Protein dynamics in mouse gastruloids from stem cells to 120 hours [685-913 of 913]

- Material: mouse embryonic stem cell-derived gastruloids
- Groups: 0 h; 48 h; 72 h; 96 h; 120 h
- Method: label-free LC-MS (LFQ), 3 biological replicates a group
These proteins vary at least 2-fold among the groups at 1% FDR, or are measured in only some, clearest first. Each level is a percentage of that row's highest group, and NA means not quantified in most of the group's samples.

gene name,protein name,0 h,48 h,72 h,96 h,120 h
Nipsnap3b,Protein NipSnap homolog 3B,46,47,64,72,100
Stat1,Signal transducer and activator of transcription 1,100,49,57,47,54
Tspan13,Tetraspanin-13,54,37,100,44,57
Uggt2,UDP-glucose:glycoprotein glucosyltransferase 1,NA,NA,42,57,100
Sec14l1,SEC14-like protein 1,100,60,54,46,NA
Chmp2a,Charged multivesicular body protein 2a,100,30,62,45,32
H2bu2/H2bc26/H2bc21,H2B.U histone 2,33,73,87,100,73
Arl2bp,ADP-ribosylation factor-like protein 2-binding protein,NA,44,72,73,100
Tubb3,Tubulin beta-3 chain,100,100,78,39,49
Sun1,SUN domain-containing protein 1,100,73,59,50,46
Trp53i11,Tumor protein p53-inducible protein 11,38,100,73,70,46
Marcks,Myristoylated alanine-rich C-kinase substrate,39,84,41,100,96
Hnrnpr,Heterogeneous nuclear ribonucleoprotein Q,58,49,73,97,100
Acyp1,Acylphosphatase-1,44,44,79,70,100
Kif14,Kinesin-like protein KIF14,100,60,48,35,39
Ccnd1,G1/S-specific cyclin-D1,45,44,100,99,83
Bphl,Serine hydrolase BPHL,46,59,78,84,100
Rps29,Small ribosomal subunit protein uS14,41,70,76,100,96
Tkfc,Triokinase/FMN cyclase,64,48,68,70,100
Upf3b,UPF3 regulator of nonsense transcripts homolog B (yeast),100,79,70,47,49
Slit3,Slit homolog 3 protein,NA,34,100,44,NA
Cast,Calpastatin,100,47,71,69,37
Sec24d,"SEC24 homolog D, COPII coat complex component",84,100,70,44,42
Homer3,Homer protein homolog 3,32,NA,61,63,100
Cirbp,Cold-inducible RNA-binding protein,NA,40,59,90,100
Sccpdh,Saccharopine dehydrogenase-like oxidoreductase,63,48,81,73,100
Pno1,RNA-binding protein PNO1,74,100,70,71,49
Hexb,Beta-hexosaminidase subunit beta,79,100,90,59,46
Gne,Bifunctional UDP-N-acetylglucosamine 2-epimerase/N-acetylmannosamine kinase,100,36,75,63,89
Acot13,Acyl-coenzyme A thioesterase 13,54,43,100,63,46
Bsg,Basigin,100,77,45,60,81
Deptor,DEP domain-containing mTOR-interacting protein,68,100,61,45,NA
Eci2,Enoyl-CoA delta isomerase 2,57,46,74,81,100
Itpk1,Inositol-tetrakisphosphate 1-kinase,100,53,40,47,51
Chd3,Chromodomain helicase DNA binding protein 3,NA,NA,40,51,100
Tsr2,Pre-rRNA-processing protein TSR2 homolog,48,72,92,78,100
Mfge8,Lactadherin,88,48,58,72,100
Pctp,Phosphatidylcholine transfer protein,48,54,95,77,100
Recql,ATP-dependent DNA helicase Q1,40,61,64,100,78
Stxbp1,Syntaxin-binding protein 1,100,54,55,48,46
Eri3,ERI1 exoribonuclease 3,42,36,62,100,89
Selenos,Selenoprotein S,40,100,99,97,63
Phf14,PHD finger protein 14,47,41,62,100,79
Tlk1,Serine/threonine-protein kinase tousled-like 1,40,100,55,80,69
Hoxc8/Hoxb8,Homeobox protein Hox-C8,NA,NA,NA,43,100
Vamp4,Vesicle-associated membrane protein 4,NA,32,42,42,100
Trim28,Transcription intermediary factor 1-beta,100,75,49,57,58
Mdp1,Magnesium-dependent phosphatase 1,59,49,66,83,100
Traf4,TNF receptor-associated factor 4,100,44,50,46,45
Anp32e,Acidic leucine-rich nuclear phosphoprotein 32 family member E,47,65,60,61,100
Nhsl3,NHS-like protein 3,100,56,86,61,40
Znf280c,Zinc finger protein 280C,43,71,91,100,51
Dclk1,Serine/threonine-protein kinase DCLK1,NA,NA,35,NA,100
Tnrc6c,Trinucleotide repeat-containing gene 6C protein,41,90,89,100,89
Trio,Triple functional domain protein,48,100,96,67,67
Mapkapk2,MAP kinase-activated protein kinase 2,53,46,45,73,100
Vps13a,Intermembrane lipid transfer protein VPS13A,100,57,50,54,44
Mpp1,55 kDa erythrocyte membrane protein,85,100,65,51,41
Ppp1r9b,Neurabin-2,91,37,37,66,100
Arln,Sarcoplasmic/endoplasmic reticulum calcium ATPase regulator ARLN,92,100,62,57,49
Mtfr1l,Mitochondrial fission regulator 1-like,100,48,67,48,56
Slc25a10,Mitochondrial dicarboxylate carrier,48,66,100,96,96
Bola2,BolA-like protein 2,100,82,79,49,61
Dync1li2,Cytoplasmic dynein 1 light intermediate chain 2,57,49,47,77,100
Hnrnpa2b1,Heterogeneous nuclear ribonucleoproteins A2/B1,50,71,72,100,89
Myo6,Unconventional myosin-VI,100,56,68,48,40
Gys1,"Glycogen [starch] synthase, muscle",NA,NA,NA,45,100
Cstb,Cystatin-B,76,77,100,66,49
Commd3,COMM domain-containing protein 3,60,40,74,83,100
Rgs12,Regulator of G-protein signaling 12,NA,NA,100,39,40
Nfkb1,Nuclear factor NF-kappa-B p105 subunit,47,57,53,100,90
Casp3,Caspase-3,49,65,64,90,100
Nmnat1,Nicotinamide/nicotinic acid mononucleotide adenylyltransferase 1,63,100,81,49,48
Ethe1,"Persulfide dioxygenase ETHE1, mitochondrial",100,49,65,72,72
Cthrc1,Collagen triple helix repeat-containing protein 1,NA,100,82,84,44
Dzip3,E3 ubiquitin-protein ligase DZIP3,NA,NA,41,44,100
Plekhf1,Pleckstrin homology domain-containing family F member 1,100,69,54,38,38
Pimreg,Protein PIMREG,58,49,41,63,100
Mri1,Methylthioribose-1-phosphate isomerase,100,68,45,65,63
Cnot6,CCR4-NOT transcription complex subunit 6,NA,NA,43,57,100
Snrpf,Small nuclear ribonucleoprotein F,45,58,100,75,68
Prpf39,Pre-mRNA-processing factor 39,46,88,78,100,84
Ifi35,Interferon-induced 35 kDa protein homolog,100,42,NA,NA,NA
Cdx2,Homeobox protein CDX-2,NA,NA,34,100,54
Serpinb9b,R86,100,61,40,43,NA
Mxra7,Matrix-remodeling-associated protein 7,100,65,47,72,96
Esco2,N-acetyltransferase ESCO2,92,100,63,50,50
Reep6,Receptor expression-enhancing protein 6,100,65,38,NA,NA
Sash1,SAM and SH3 domain-containing protein 1,85,100,51,47,36
Haus2,HAUS augmin-like complex subunit 2,100,66,70,46,73
Naf1,H/ACA ribonucleoprotein complex non-core subunit NAF1,69,100,81,56,50
Dcun1d1,DCN1-like protein 1,49,60,81,88,100
Galnt2,Polypeptide N-acetylgalactosaminyltransferase 2,43,41,66,65,100
Phpt1,14 kDa phosphohistidine phosphatase,42,56,84,100,74
Snx8,Sorting nexin-8,72,100,88,49,55
Enah,Protein enabled homolog,100,93,51,58,48
Ilk,Scaffold protein ILK,100,40,70,67,94
Zfp217,Zinc finger protein 217,100,91,59,56,43
Mms22l,Protein MMS22-like,100,49,64,42,45
Rb1cc1,RB1-inducible coiled-coil protein 1,NA,37,62,NA,100
Bdh1,"D-beta-hydroxybutyrate dehydrogenase, mitochondrial",100,67,78,70,44
Rdh11,Retinol dehydrogenase 11,47,66,86,100,68
Tmem167a,Protein kish-A,43,57,NA,94,100
Hddc2,5'-deoxynucleotidase HDDC2,44,43,55,67,100
Wdr44,WD repeat-containing protein 44,45,100,57,NA,NA
Slc25a24,Mitochondrial adenyl nucleotide antiporter SLC25A24,43,46,68,78,100
Mcts1,Malignant T-cell-amplified sequence 1,74,41,100,60,61
Gng5,Guanine nucleotide-binding protein G(I)/G(S)/G(O) subunit gamma-5,47,62,86,100,93
Zfp978,Zinc finger protein 978,100,42,NA,NA,NA
Ephx2,Bifunctional epoxide hydrolase 2,83,46,88,100,64
Mcl1,Induced myeloid leukemia cell differentiation protein Mcl-1 homolog,100,51,41,50,36
Syk,Tyrosine-protein kinase SYK,73,100,99,75,44
Rgs10,Regulator of G-protein signaling 10,88,100,59,43,NA
Tenm4,Teneurin-4,NA,NA,NA,45,100
Ctnnal1,Alpha-catulin,100,39,76,61,57
Gstp1,Glutathione S-transferase P 1,40,100,64,52,51
Ggct,Gamma-glutamylcyclotransferase,75,100,79,62,47
Fbxw11,F-box/WD repeat-containing protein 11,100,71,63,47,65
Rtn1,Reticulon-1,47,57,91,82,100
Kat14,Cysteine-rich protein 2-binding protein,45,72,100,79,92
Gmds,"GDP-mannose 4,6 dehydratase",67,41,61,71,100
H2az2/H2az1,Histone H2A.V,43,62,78,92,100
Map3k20,Mitogen-activated protein kinase kinase kinase 20,57,49,91,99,100
Ehbp1,EH domain-binding protein 1,100,40,NA,NA,61
Optn,Optineurin,NA,100,44,NA,NA
C1qbp,"Complement component 1 Q subcomponent-binding protein, mitochondrial",42,54,49,70,100
Erlec1,Endoplasmic reticulum lectin 1,42,58,89,100,85
Septin3,Neuronal-specific septin-3,NA,NA,49,59,100
Eral1,"GTPase Era, mitochondrial",100,52,61,49,56
Bod1,Biorientation of chromosomes in cell division protein 1,45,70,NA,100,93
Ect2,Protein ECT2,100,80,69,51,48
Rlim,E3 ubiquitin-protein ligase RLIM,100,95,58,60,42
Hnrnpdl,Heterogeneous nuclear ribonucleoprotein D-like,49,89,67,81,100
Rnf214,RING finger protein 214,66,49,71,100,96
Kif5c,Kinesin heavy chain isoform 5C,100,44,69,51,42
Pgap1,GPI inositol-deacylase,43,62,100,53,42
Prkacb,cAMP-dependent protein kinase catalytic subunit beta,47,89,96,85,100
Slc31a1,High affinity copper uptake protein 1,49,68,94,100,91
Znf281,Zinc finger protein 281,68,100,61,65,48
Coa3,"Cytochrome c oxidase assembly factor 3 homolog, mitochondrial",49,72,100,88,68
Keap1,Kelch-like ECH-associated protein 1,47,74,77,81,100
Rp2,Protein XRP2,85,100,55,40,44
Wdr37,WD repeat-containing protein 37,50,54,65,80,100
Rilpl1,RILP-like protein 1,95,47,63,71,100
Sntb2,Beta-2-syntrophin,100,50,67,60,56
Phf10,PHD finger protein 10,48,63,73,74,100
Cap2,Adenylyl cyclase-associated protein 2,44,55,77,90,100
Znf687,Zinc finger protein 687,49,69,100,82,80
Ccnl1,Cyclin-L1,45,45,54,100,91
Agpat3,1-acyl-sn-glycerol-3-phosphate acyltransferase gamma,67,43,100,73,63
Pex16,Peroxisomal membrane protein PEX16,99,100,62,58,42
Tor3a,Torsin-3A,56,90,89,100,50
Il17rd,Interleukin-17 receptor D,NA,42,81,100,46
Itsn1,Intersectin-1,53,49,64,83,100
Bub1,Mitotic checkpoint serine/threonine-protein kinase BUB1,100,71,68,66,48
Noct,Nocturnin,100,42,42,NA,NA
Eps8,Epidermal growth factor receptor kinase substrate 8,100,64,53,40,NA
Arih2,E3 ubiquitin-protein ligase ARIH2,100,61,47,59,53
Samd1,Sterile alpha motif domain-containing protein 1,59,49,64,55,100
H2-D1/H2-L,"H-2 class I histocompatibility antigen, D-B alpha chain",100,44,44,41,NA
Pacs1,Phosphofurin acidic cluster sorting protein 1,46,50,71,75,100
Grhl2,Grainyhead-like protein 2 homolog,91,100,46,NA,NA
Znf740,Zinc finger protein 740,65,43,66,100,60
Fzd7,Frizzled-7,43,92,53,56,100
Chmp4c,Charged multivesicular body protein 4c,100,100,41,NA,NA
Arhgap21,Rho GTPase-activating protein 21,94,76,100,70,48
Tmt1a,AAM-B protein,67,100,64,41,NA
Sh3kbp1,SH3 domain-containing kinase-binding protein 1,42,78,89,71,100
Igf1r,Insulin-like growth factor 1 receptor,49,55,47,65,100
Igdcc3,Immunoglobulin superfamily DCC subclass member 3,NA,NA,NA,45,100
Ror1,Inactive tyrosine-protein kinase transmembrane receptor ROR1,NA,100,100,50,NA
Eef2k,Eukaryotic elongation factor 2 kinase,47,70,100,93,49
Zfp36l2,mRNA decay activator protein ZFP36L2,46,100,55,68,45
Cpped1,Serine/threonine-protein phosphatase CPPED1,66,47,83,100,79
Exoc6b,Exocyst complex component 6B,71,59,100,86,49
Anxa8,Annexin A8,100,43,NA,NA,NA
Gltp,Glycolipid transfer protein,100,83,72,55,47
Dcaf7,DDB1- and CUL4-associated factor 7,48,57,73,72,100
Zeb2,Zinc finger E-box-binding homeobox 2,NA,NA,49,86,100
Dag1,Dystroglycan 1,100,61,53,49,64
Rigi,Antiviral innate immune response receptor RIG-I,100,89,53,46,NA
Tmem63b,Mechanosensitive cation channel TMEM63B,91,100,84,64,44
Tmx4,Thioredoxin-related transmembrane protein 4,NA,57,48,65,100
Rbm47,RNA-binding protein 47,100,47,49,NA,NA
Btf3l4,Transcription factor BTF3 homolog 4,68,71,46,67,100
Vasp,Vasodilator-stimulated phosphoprotein,100,78,60,64,47
Stk3,Serine/threonine-protein kinase 3,44,53,51,63,100
Akap9,A-kinase anchor protein 9,49,70,93,100,74
Fhip1b,FHF complex subunit HOOK-interacting protein 1B,100,92,77,79,47
Polr3h,DNA-directed RNA polymerase III subunit RPC8,45,100,53,50,NA
Crbn,Protein cereblon,100,46,78,55,57
Dppa3,Developmental pluripotency-associated protein 3,100,50,NA,NA,NA
Ttc21b,Tetratricopeptide repeat protein 21B,49,94,100,96,82
Timm17a,Mitochondrial import inner membrane translocase subunit Tim17-A,100,84,82,64,50
Gtpbp8,GTP-binding protein 8,54,61,100,53,47
Sh3bp4,SH3 domain-binding protein 4,100,68,47,58,50
Gpx7,Glutathione peroxidase 7,51,49,74,87,100
Arl3,ADP-ribosylation factor-like protein 3,72,47,61,66,100
Fgd1,"FYVE, RhoGEF and PH domain-containing protein 1",73,100,50,48,51
Ppp1r2,Protein phosphatase inhibitor 2,91,73,100,82,46
Pphln1,Periphilin-1,50,100,66,64,48
Cdca7l,Cell division cycle-associated 7-like protein,48,68,80,100,89
Commd7,COMM domain-containing protein 7,47,59,100,70,90
Baiap2l1,BAR/IMD domain-containing adapter protein 2-like 1,NA,46,63,83,100
Dhcr24,Delta(24)-sterol reductase,49,83,100,80,73
Wls,Protein wntless homolog,48,NA,53,55,100
Txnrd2,"Thioredoxin reductase 2, mitochondrial",NA,51,47,77,100
Fbln1,Fibulin-1,NA,NA,NA,49,100
Commd2,COMM domain-containing protein 2,50,58,75,90,100
Fcsk,L-fucose kinase,88,49,94,85,100
Usp11,Ubiquitin carboxyl-terminal hydrolase 11,50,NA,54,59,100
Ly75,Lymphocyte antigen 75,82,49,50,68,100
Mtmr12,Myotubularin-related protein 12,100,49,73,50,NA
Smpdl3b,Acid sphingomyelinase-like phosphodiesterase 3b,100,76,57,50,58
Pstk,L-seryl-tRNA(Sec) kinase,100,73,93,60,50
Rab27a,Ras-related protein Rab-27A,69,100,48,55,NA
Hif1an,Hypoxia-inducible factor 1-alpha inhibitor,62,71,49,82,100
Slc12a4,Solute carrier family 12 member 4,100,55,77,54,50
Mmgt1,ER membrane protein complex subunit 5,50,57,56,82,100
Ppfibp1,Liprin-beta-1,97,49,69,90,100
Greb1l,GREB1-like protein,NA,NA,NA,70,100
Dbp,D site-binding protein,NA,NA,60,100,96
Znf706,Zinc finger protein 706,NA,69,NA,92,100
Eif1a,Eukaryotic translation initiation factor 1A,100,NA,NA,88,75
Aldh1a2,Retinal dehydrogenase 2,NA,NA,NA,100,85
Ift172,Intraflagellar transport protein 172 homolog,NA,NA,78,99,100
Spata13,Spermatogenesis-associated protein 13,NA,NA,100,NA,NA
Eppk1,Epiplakin,100,NA,NA,NA,NA
Bloc1s5,Biogenesis of lysosome-related organelles complex 1 subunit 5,NA,NA,NA,NA,100